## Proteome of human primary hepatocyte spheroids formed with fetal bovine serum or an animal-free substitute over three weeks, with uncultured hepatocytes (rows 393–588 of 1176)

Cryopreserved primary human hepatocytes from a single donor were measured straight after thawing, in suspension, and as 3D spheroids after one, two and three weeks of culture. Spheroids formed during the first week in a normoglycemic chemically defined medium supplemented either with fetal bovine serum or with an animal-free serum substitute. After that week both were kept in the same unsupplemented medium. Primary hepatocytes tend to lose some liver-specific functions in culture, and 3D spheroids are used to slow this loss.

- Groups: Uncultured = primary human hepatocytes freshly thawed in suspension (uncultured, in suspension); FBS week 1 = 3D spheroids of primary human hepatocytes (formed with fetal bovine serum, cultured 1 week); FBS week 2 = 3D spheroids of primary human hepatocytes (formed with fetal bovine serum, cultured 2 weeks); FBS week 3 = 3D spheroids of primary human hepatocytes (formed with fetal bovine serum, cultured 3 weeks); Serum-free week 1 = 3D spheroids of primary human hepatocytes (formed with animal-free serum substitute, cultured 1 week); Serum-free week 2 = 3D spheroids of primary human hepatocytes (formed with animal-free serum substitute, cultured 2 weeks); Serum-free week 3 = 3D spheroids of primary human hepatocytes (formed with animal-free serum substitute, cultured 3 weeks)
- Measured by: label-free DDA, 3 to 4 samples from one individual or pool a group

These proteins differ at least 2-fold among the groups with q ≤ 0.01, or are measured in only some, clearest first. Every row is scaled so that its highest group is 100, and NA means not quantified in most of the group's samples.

| gene name | protein name | Uncultured | FBS week 1 | FBS week 2 | FBS week 3 | Serum-free week 1 | Serum-free week 2 | Serum-free week 3 |
| --- | --- | --- | --- | --- | --- | --- | --- | --- |
| SERPINB1 | Leukocyte elastase inhibitor | 29 | 75 | 59 | 61 | 100 | 83 | 73 |
| PDXP | Chronophin | 100 | 31 | 17 | 34 | NA | 24 | NA |
| ADH5 | Alcohol dehydrogenase class-3 | 100 | 65 | 42 | 40 | 40 | 35 | 32 |
| HBA1 | Hemoglobin subunit alpha | 8 | 100 | NA | NA | 5 | 4 | 6 |
| MSN | Moesin | 42 | 100 | 89 | 98 | 91 | 74 | 77 |
| RPL23 | Large ribosomal subunit protein uL14 | 100 | 84 | 57 | 39 | 81 | 52 | 35 |
| GGACT | Gamma-glutamylaminecyclotransferase | 100 | 43 | 30 | 27 | 40 | 34 | 38 |
| RPL4 | Large ribosomal subunit protein uL4 | 100 | 81 | 59 | 40 | 88 | 57 | 41 |
| ITGB1 | Integrin beta-1 | 39 | 64 | 71 | 75 | 100 | 96 | 99 |
| GCLM | Glutamate--cysteine ligase regulatory subunit | 36 | 91 | 53 | 59 | 100 | 64 | 48 |
| PTGR2 | Prostaglandin reductase 2 | 100 | 35 | 30 | 17 | 26 | 25 | 26 |
| TMED10 | Transmembrane emp24 domain-containing protein 10 | 45 | 60 | 82 | 100 | 62 | 90 | 99 |
| EXOC3L4 | Exocyst complex component 3-like protein 4 | 100 | 33 | 35 | 23 | 23 | 25 | 32 |
| GK/GK3 | Glycerol kinase | 100 | 33 | 18 | 33 | 53 | 31 | 25 |
| SLC27A5 | Long-chain fatty acid transport protein 5 | 100 | 45 | 50 | 33 | 41 | 45 | 48 |
| CYP3A4 | Cytochrome P450 3A4 | 47 | 100 | 61 | 38 | 57 | 58 | 56 |
| ESYT1 | Extended synaptotagmin-1 | 44 | 70 | 99 | 100 | 74 | 76 | 93 |
| SHPK | Sedoheptulokinase | 100 | 49 | 38 | 30 | 46 | 45 | 41 |
| GC | Vitamin D-binding protein | 91 | 37 | 76 | 100 | 32 | 56 | 70 |
| ACACB | Acetyl-CoA carboxylase 2 | 100 | 45 | 51 | 44 | 38 | 48 | 51 |
| GCSH | Glycine cleavage system H protein, mitochondrial | 100 | 59 | 38 | 32 | 47 | 48 | 32 |
| DSG2 | Desmoglein-2 | 31 | 64 | 67 | 67 | 100 | 66 | 77 |
| TPM1 | Tropomyosin alpha-1 chain | 33 | 87 | 100 | 70 | 63 | 75 | 60 |
| ECI2 | Enoyl-CoA delta isomerase 2 | 100 | 61 | 50 | 40 | 56 | 50 | 48 |
| OGDHL | 2-oxoglutarate dehydrogenase-like, mitochondrial | 74 | 50 | 87 | 95 | 42 | 79 | 100 |
| SORBS2 | Sorbin and SH3 domain-containing protein 2 | 100 | 65 | 76 | 90 | 34 | 38 | 46 |
| TXN2 | Thioredoxin, mitochondrial | 100 | 37 | 30 | 31 | 57 | 43 | 27 |
| TPI1 | Triosephosphate isomerase | 100 | 64 | 46 | 42 | 45 | 37 | 33 |
| PHYKPL | 5-phosphohydroxy-L-lysine phospho-lyase | 100 | 51 | 42 | NA | 24 | 31 | 39 |
| BDH2 | Dehydrogenase/reductase SDR family member 6 | 100 | 63 | 35 | 40 | 32 | 33 | 37 |
| FAT1 | Protocadherin Fat 1 | NA | 68 | 90 | 100 | 37 | 55 | 67 |
| ARL6IP5 | PRA1 family protein 3 | 34 | 98 | 78 | 80 | 97 | 100 | 93 |
| TMEM43 | Transmembrane protein 43 | 37 | 77 | 78 | 86 | 89 | 85 | 100 |
| ASGR1 | Asialoglycoprotein receptor 1 | 100 | 50 | 40 | 38 | 40 | 45 | 43 |
| SIAE | Sialate O-acetylesterase | 37 | 45 | 58 | 53 | 47 | 100 | 83 |
| DCAF11 | DDB1- and CUL4-associated factor 11 | 100 | 37 | NA | 41 | 26 | 33 | 35 |
| NT5E | 5'-nucleotidase | 31 | 63 | 57 | 55 | 97 | 100 | 91 |
| REEP6 | Receptor expression-enhancing protein 6 | 100 | 56 | 71 | 90 | 42 | 64 | 73 |
| TTR | Transthyretin | 41 | 35 | 33 | 43 | 46 | 58 | 100 |
| RBP5 | Retinol-binding protein 5 | 100 | 35 | NA | NA | 26 | 28 | 18 |
| NAMPT | Nicotinamide phosphoribosyltransferase | 38 | 100 | 87 | 75 | 100 | 64 | 58 |
| CRIP2 | Cysteine-rich protein 2 | 100 | 91 | 94 | 73 | 34 | 35 | 47 |
| HBB | Hemoglobin subunit beta | 100 | NA | NA | 23 | 67 | 62 | 86 |
| SYPL1 | Synaptophysin-like protein 1 | 32 | 37 | 88 | 100 | 54 | 79 | 81 |
| SERPINC1 | Antithrombin-III | 68 | 56 | 76 | 100 | 36 | 49 | 57 |
| ACAA1 | 3-ketoacyl-CoA thiolase, peroxisomal | 100 | 55 | 55 | 48 | 54 | 45 | 51 |
| TPMT | Thiopurine S-methyltransferase | 100 | 54 | 38 | 42 | 35 | 39 | 42 |
| MPC2 | Mitochondrial pyruvate carrier 2 | 100 | 67 | 58 | 30 | 63 | 64 | 42 |
| DCPS | m7GpppX diphosphatase | 100 | 45 | 26 | NA | 32 | 27 | 27 |
| UGT2B10 | UDP-glucuronosyltransferase 2B10 | 100 | 43 | 42 | 34 | 38 | 44 | 44 |
| H2AZ2/H2AZ1 | Histone H2A.V | 100 | 21 | 27 | 31 | 25 | 27 | 24 |
| PACSIN3 | Protein kinase C and casein kinase substrate in neurons protein 3 | 100 | 49 | 36 | 30 | 63 | 65 | 51 |
| NAT8 | N-acetyltransferase 8 | 100 | 50 | 28 | NA | 39 | 39 | 29 |
| DNPEP | Aspartyl aminopeptidase | 100 | 45 | 42 | 37 | 35 | 38 | 36 |
| MRPL23 | Large ribosomal subunit protein uL23m | 38 | NA | 82 | 100 | 83 | 93 | 88 |
| HSD3B7 | 3 beta-hydroxysteroid dehydrogenase type 7 | 37 | 74 | 79 | 100 | 39 | 42 | 46 |
| ACSL5 | Long-chain-fatty-acid--CoA ligase 5 | 77 | 47 | 45 | 42 | 100 | 72 | 68 |
| ACMSD | 2-amino-3-carboxymuconate-6-semialdehyde decarboxylase | 100 | 44 | 18 | NA | NA | 37 | NA |
| FN3K | Fructosamine-3-kinase | 100 | 59 | 36 | 32 | 35 | 28 | 36 |
| PALM3 | Paralemmin-3 | 100 | 49 | 53 | 47 | 36 | 43 | 40 |
| SEC24D | Protein transport protein Sec24D | 100 | 58 | 47 | 44 | 57 | 45 | 42 |
| PLBD2 | Putative phospholipase B-like 2 | 27 | 76 | 100 | 82 | 95 | 76 | 98 |
| SCP2 | Sterol carrier protein 2 | 100 | 60 | 63 | 52 | 47 | 47 | 55 |
| ATAD3A | ATPase family AAA domain-containing protein 3A | 41 | 69 | 79 | 76 | 90 | 91 | 100 |
| NUCB1 | Nucleobindin-1 | 40 | 40 | 71 | 100 | 39 | 52 | 57 |
| MRPS27 | Small ribosomal subunit protein mS27 | 37 | 68 | 76 | 100 | 69 | 87 | 81 |
| CKAP4 | Cytoskeleton-associated protein 4 | 45 | 60 | 87 | 100 | 63 | 83 | 84 |
| NDUFS4 | NADH dehydrogenase [ubiquinone] iron-sulfur protein 4, mitochondrial | 100 | 45 | 43 | NA | 38 | 35 | 24 |
| NDUFA7 | NADH dehydrogenase [ubiquinone] 1 alpha subcomplex subunit 7 | 100 | 79 | 49 | 34 | 59 | 32 | NA |
| FUCA2 | Plasma alpha-L-fucosidase | 26 | 67 | 96 | 90 | 89 | 100 | 98 |
| PFKL | ATP-dependent 6-phosphofructokinase, liver type | 100 | 58 | 47 | 43 | 50 | 47 | 47 |
| SLCO1B1 | Solute carrier organic anion transporter family member 1B1 | 100 | 45 | 44 | 54 | 33 | 41 | 35 |
| COX6B1 | Cytochrome c oxidase subunit 6B1 | 100 | NA | NA | NA | 15 | NA | NA |
| FLNB | Filamin-B | 44 | 77 | 72 | 63 | 100 | 77 | 69 |
| TOR1B | Torsin-1B | 37 | 49 | 69 | 59 | 62 | 80 | 100 |
| PTGR1 | Prostaglandin reductase 1 | 100 | 78 | 52 | 49 | 71 | 50 | 37 |
| MAPRE2 | Microtubule-associated protein RP/EB family member 2 | 32 | 79 | 85 | 100 | 55 | 71 | 72 |
| ARPC1A | Actin-related protein 2/3 complex subunit 1A | 100 | 46 | 29 | 28 | 32 | 29 | 23 |
| TMT1A | Thiol S-methyltransferase TMT1A | 100 | 58 | 58 | 40 | 40 | 44 | 39 |
| HEXB | Beta-hexosaminidase subunit beta | 41 | 57 | 90 | 91 | 76 | 97 | 100 |
| AKR1C3 | Aldo-keto reductase family 1 member C3 | 82 | 100 | 59 | 65 | 78 | 47 | 39 |
| SLC38A4 | Sodium-coupled neutral amino acid transporter 4 | 100 | NA | NA | NA | 23 | 32 | 16 |
| GALK1 | Galactokinase | 100 | 50 | 45 | 42 | 42 | 44 | 46 |
| GDI2 | Rab GDP dissociation inhibitor beta | 100 | 63 | 47 | 47 | 57 | 41 | 39 |
| CHST13 | Carbohydrate sulfotransferase 13 | 27 | 44 | 72 | 100 | 31 | 44 | 53 |
| AGPS | Alkyldihydroxyacetonephosphate synthase, peroxisomal | 41 | 91 | 100 | 97 | 85 | 81 | 87 |
| DDAH2 | Putative hydrolase DDAH2 | 100 | 64 | 56 | 40 | 29 | 33 | 46 |
| CYP8B1 | 7-alpha-hydroxycholest-4-en-3-one 12-alpha-hydroxylase | 100 | 47 | 49 | 49 | 37 | 49 | 50 |
| PHYHD1 | Phytanoyl-CoA dioxygenase domain-containing protein 1 | 100 | 33 | NA | NA | 32 | 31 | 25 |
| TOMM22 | Mitochondrial import receptor subunit TOM22 homolog | 33 | 38 | 69 | 94 | 67 | 87 | 100 |
| ALDH9A1 | 4-trimethylaminobutyraldehyde dehydrogenase | 100 | 53 | 51 | 48 | 50 | 46 | 49 |
| CYP3A7 | Cytochrome P450 3A7 | 39 | 100 | 77 | 62 | 38 | 76 | 82 |
| ALDH3A2 | Aldehyde dehydrogenase family 3 member A2 | 61 | 59 | 100 | 94 | 44 | 62 | 64 |
| GLT8D1 | Glycosyltransferase 8 domain-containing protein 1 | 26 | 62 | 84 | 100 | 74 | 97 | 66 |
| SDF4 | 45 kDa calcium-binding protein | 37 | 68 | 84 | 100 | 63 | 77 | 71 |
| ORM2 | Alpha-1-acid glycoprotein 2 | 100 | 40 | 31 | 40 | 24 | 22 | 38 |
| SEPHS2 | Selenide, water dikinase 2 | 100 | 53 | 45 | 38 | 46 | 40 | 44 |
| STEAP3 | Metalloreductase STEAP3 | 100 | 47 | 59 | 56 | 41 | 51 | 50 |
| PSME2 | Proteasome activator complex subunit 2 | 100 | 51 | 43 | 41 | 45 | 39 | 37 |
| MRPS10 | Small ribosomal subunit protein uS10m | 34 | 67 | 80 | 88 | 72 | 96 | 100 |
| BLVRB | Flavin reductase (NADPH) | 100 | 66 | 44 | 43 | 60 | 45 | 44 |
| ABCB4 | Phosphatidylcholine translocator ABCB4 | 100 | 35 | 40 | 28 | 41 | 45 | 43 |
| HMGCS1 | Hydroxymethylglutaryl-CoA synthase, cytoplasmic | 79 | 54 | 63 | 100 | 37 | 45 | 84 |
| HIP1R | Huntingtin-interacting protein 1-related protein | 37 | 100 | 80 | 86 | 91 | 80 | 73 |
| OXA1L | Mitochondrial inner membrane protein OXA1L | 35 | 77 | 53 | 79 | 100 | 86 | 82 |
| RANBP1 | Ran-specific GTPase-activating protein | 100 | 52 | 32 | 32 | 31 | 34 | 30 |
| EPHX1 | Epoxide hydrolase 1 | 100 | 60 | 58 | 55 | 45 | 48 | 49 |
| ALDH6A1 | Methylmalonate-semialdehyde/malonate-semialdehyde dehydrogenase [acylating], mitochondrial | 100 | 60 | 55 | 44 | 57 | 55 | 52 |
| PCYT2 | Ethanolamine-phosphate cytidylyltransferase | 100 | 55 | 47 | 55 | 41 | 49 | 51 |
| PDZK1/PDZK1P1 | Na(+)/H(+) exchange regulatory cofactor NHE-RF3 | 100 | 51 | 54 | 60 | 45 | 45 | 43 |
| CAPG | Macrophage-capping protein | NA | 42 | 72 | 100 | 33 | 31 | 39 |
| TBCA | Tubulin-specific chaperone A | 100 | 85 | 42 | 54 | 57 | 43 | 31 |
| ACADSB | Short/branched chain specific acyl-CoA dehydrogenase, mitochondrial | 100 | 54 | 56 | 47 | 58 | 60 | 59 |
| MVD | Diphosphomevalonate decarboxylase | 100 | 47 | 45 | 64 | 45 | 27 | 51 |
| OAT | Ornithine aminotransferase, mitochondrial | 67 | 28 | 39 | 28 | 100 | 73 | 85 |
| PLD3 | 5'-3' exonuclease PLD3 | 40 | 62 | 100 | 91 | 34 | 44 | 71 |
| GALM | Galactose mutarotase | 100 | 56 | 47 | 40 | 36 | 44 | 49 |
| DAP3 | Small ribosomal subunit protein mS29 | 35 | 55 | 92 | 86 | 73 | 94 | 100 |
| GPX4 | Phospholipid hydroperoxide glutathione peroxidase GPX4 | 100 | 38 | 37 | 33 | 64 | 40 | 25 |
| MPDZ | Multiple PDZ domain protein | 100 | 42 | 55 | 31 | 33 | 24 | 36 |
| VARS1 | Valine--tRNA ligase | 47 | 84 | 76 | 73 | 100 | 88 | 85 |
| RECQL | ATP-dependent DNA helicase Q1 | 38 | 95 | 88 | 70 | 100 | 90 | 79 |
| ST3GAL1 | CMP-N-acetylneuraminate-beta-galactosamide-alpha-2,3-sialyltransferase 1 | NA | 26 | 68 | 65 | 61 | 100 | 98 |
| ME2 | NAD-dependent malic enzyme, mitochondrial | 44 | 65 | 92 | 88 | 77 | 90 | 100 |
| MYL12B | Myosin regulatory light chain 12B | 38 | 85 | 100 | 68 | 63 | 72 | 71 |
| ACSL3 | Fatty acid CoA ligase Acsl3 | 44 | 61 | 77 | 76 | 99 | 96 | 100 |
| PITRM1 | Presequence protease, mitochondrial | 42 | 68 | 75 | 91 | 100 | 96 | 91 |
| GALE | UDP-glucose 4-epimerase | 100 | 57 | 45 | 40 | 49 | 45 | 46 |
| CBR4 | 3-oxoacyl-[acyl-carrier-protein] reductase | 100 | 53 | 45 | 32 | 48 | 44 | 35 |
| SLC22A9 | Organic anion transporter 7 | 100 | 46 | NA | 33 | 40 | 49 | 54 |
| TUBB2B | Tubulin beta-2B chain | 35 | 84 | 80 | 100 | 93 | 89 | 94 |
| CBS | Cystathionine beta-synthase | 100 | 60 | 43 | 39 | 44 | 45 | 44 |
| PDLIM1 | PDZ and LIM domain protein 1 | 38 | 100 | 81 | 60 | 97 | 74 | 62 |
| NPTN | Neuroplastin | 34 | 58 | 63 | 57 | 95 | 97 | 100 |
| CYP4F3 | Cytochrome P450 4F3 | 100 | 45 | 46 | 31 | 38 | 39 | 50 |
| SLC35A4 | SLC35A4 upstream open reading frame protein | 34 | 55 | 60 | 85 | 55 | 69 | 100 |
| SMPDL3A | Cyclic GMP-AMP phosphodiesterase SMPDL3A | 28 | 64 | 94 | 71 | 100 | 73 | 61 |
| CTSS | Cathepsin S | 31 | 68 | 81 | 100 | 50 | 76 | 83 |
| PDIA4 | Protein disulfide-isomerase A4 | 100 | 50 | 52 | 49 | 49 | 64 | 54 |
| ABHD12 | Lysophosphatidylserine lipase ABHD12 | 36 | 69 | 100 | 89 | 69 | 78 | 89 |
| GLYAT | Glycine N-acyltransferase | 100 | 58 | 50 | 49 | 48 | 40 | 40 |
| RAPH1 | Ras-associated and pleckstrin homology domains-containing protein 1 | 100 | 27 | NA | 28 | NA | 31 | 23 |
| PON2 | Serum paraoxonase/arylesterase 2 | 49 | 60 | 85 | 87 | 68 | 98 | 100 |
| PSMB7 | Proteasome subunit beta type-7 | 100 | 84 | 52 | 55 | 86 | 54 | 43 |
| GDA | Guanine deaminase | 100 | 71 | 44 | 46 | 77 | 83 | 64 |
| DERL1 | Derlin-1 | 100 | 38 | 31 | 23 | 45 | 32 | 42 |
| COMT | Catechol O-methyltransferase | 100 | 85 | 51 | 39 | 39 | 41 | 37 |
| SEPSECS | O-phosphoseryl-tRNA(Sec) selenium transferase | 100 | 51 | 51 | 32 | 46 | 45 | 35 |
| RPL12 | Large ribosomal subunit protein uL11 | 100 | 75 | 63 | 51 | 76 | 66 | 45 |
| NHERF2 | Na(+)/H(+) exchange regulatory cofactor NHE-RF2 | 100 | 36 | 36 | 32 | 43 | 42 | 30 |
| ATAD1 | Outer mitochondrial transmembrane helix translocase | 43 | 64 | 84 | 78 | 70 | 82 | 100 |
| GSTM3 | Glutathione S-transferase Mu 3 | 28 | 76 | 77 | 100 | 72 | 61 | 78 |
| RPL34 | Large ribosomal subunit protein eL34 | NA | 100 | 26 | NA | 85 | NA | NA |
| RRBP1 | Ribosome-binding protein 1 | 100 | 56 | 50 | 43 | 57 | 77 | 44 |
| GFUS | GDP-L-fucose synthase | 100 | 68 | 45 | 40 | 58 | 47 | 44 |
| HEBP2 | Heme-binding protein 2 | 100 | 59 | 40 | 36 | 56 | 42 | 41 |
| PTPA | Serine/threonine-protein phosphatase 2A activator | 100 | 56 | 24 | 40 | 43 | 36 | 38 |
| ITM2B | Integral membrane protein 2B | NA | 35 | 58 | 56 | 32 | 74 | 100 |
| SERPINA1 | Alpha-1-antitrypsin | 45 | 48 | 50 | 55 | 90 | 100 | 85 |
| ASGR2 | Asialoglycoprotein receptor 2 | 100 | 56 | 40 | 51 | 47 | 53 | 52 |
| TOR1A | Torsin-1A | 35 | 43 | 83 | 79 | 39 | 74 | 100 |
| FDPS | Farnesyl pyrophosphate synthase | 100 | 49 | 40 | 70 | 47 | 40 | 66 |
| DAO | D-amino-acid oxidase | 100 | 54 | 44 | 46 | 46 | 41 | 49 |
| FTL | Ferritin light chain | 100 | 37 | 46 | 68 | 42 | 39 | 58 |
| MAP4 | Microtubule-associated protein 4 | 40 | 88 | 100 | 97 | 77 | 79 | 80 |
| ATP13A1 | Endoplasmic reticulum transmembrane helix translocase | 39 | 66 | 86 | 100 | 68 | 87 | 98 |
| GBP1 | Guanylate-binding protein 1 | 65 | 100 | 70 | 64 | 57 | 50 | 38 |
| PTGES3 | Prostaglandin E synthase 3 | 100 | 70 | 44 | 39 | 67 | 44 | 44 |
| SLC22A7 | Solute carrier family 22 member 7 | 100 | NA | 45 | 37 | NA | 29 | 38 |
| ABAT | 4-aminobutyrate aminotransferase, mitochondrial | 100 | 62 | 57 | 47 | 50 | 49 | 54 |
| PGRMC1 | Membrane-associated progesterone receptor component 1 | 100 | 61 | 69 | 64 | 43 | 55 | 57 |
| FADS2 | Acyl-CoA 6-desaturase | 37 | 78 | 100 | 98 | 72 | 83 | 95 |
| AKAP1 | A-kinase anchor protein 1, mitochondrial | 100 | 40 | 47 | 59 | 36 | 43 | 27 |
| RPL10A | Large ribosomal subunit protein uL1 | 100 | 92 | 61 | 48 | 89 | 70 | 45 |
| C1S | Complement C1s subcomponent | 33 | 57 | 73 | 100 | 49 | 64 | 62 |
| INF2 | Inverted formin-2 | 43 | 65 | 67 | 75 | 100 | 88 | 93 |
| IDH3G | Isocitrate dehydrogenase [NAD] subunit gamma, mitochondrial | 30 | 49 | 70 | 85 | 78 | 90 | 100 |
| GLS2 | Glutaminase liver isoform, mitochondrial | 100 | 52 | 46 | 34 | 46 | 42 | 42 |
| PGD | 6-phosphogluconate dehydrogenase, decarboxylating | 100 | 55 | 44 | 51 | 53 | 42 | 52 |
| PHKB | Phosphorylase b kinase regulatory subunit beta | 100 | 36 | 41 | 25 | 38 | 38 | 37 |
| CYP4F2 | Cytochrome P450 4F2 | 100 | 49 | 59 | 49 | 44 | 58 | 65 |
| CHMP4B | Charged multivesicular body protein 4b | 21 | 37 | 38 | 100 | 57 | 59 | 53 |
| CYB5A | Cytochrome b5 | 100 | 37 | 38 | 47 | 38 | 49 | 51 |
| FAHD2A/FAHD2B | Oxaloacetate tautomerase FAHD2A, mitochondrial | 100 | 56 | 49 | 47 | 45 | 47 | 47 |
| HDAC6 | Protein deacetylase HDAC6 | 44 | 75 | 100 | 97 | 42 | 54 | 75 |
| ALDH18A1 | Delta-1-pyrroline-5-carboxylate synthase | 48 | 60 | 80 | 97 | 74 | 86 | 100 |
| RPL7A | Large ribosomal subunit protein eL8 | 100 | 80 | 60 | 56 | 91 | 66 | 43 |
| RAB11B | Ras-related protein Rab-11B | 44 | 86 | 90 | 95 | 86 | 94 | 100 |
| RTN4 | Reticulon-4 | 100 | 40 | 45 | 59 | 54 | 52 | 71 |
| NAXD | ATP-dependent (S)-NAD(P)H-hydrate dehydratase | 100 | 50 | 53 | 56 | 42 | 50 | 55 |
| ABCB11 | Bile salt export pump | 100 | 40 | 42 | 32 | 41 | 40 | 42 |
| TAT | Tyrosine aminotransferase | 82 | 66 | 32 | 32 | 100 | 51 | 48 |
| ALDH16A1 | Aldehyde dehydrogenase family 16 member A1 | 100 | 47 | 44 | 39 | 57 | 46 | 46 |
| PRPSAP2 | Phosphoribosyl pyrophosphate synthase-associated protein 2 | 52 | 29 | 100 | 44 | 23 | 37 | 28 |
| GOT1 | Aspartate aminotransferase, cytoplasmic | 100 | 56 | 41 | 39 | 52 | 47 | 44 |
| STOML2 | Stomatin-like protein 2, mitochondrial | 49 | 59 | 81 | 86 | 72 | 95 | 100 |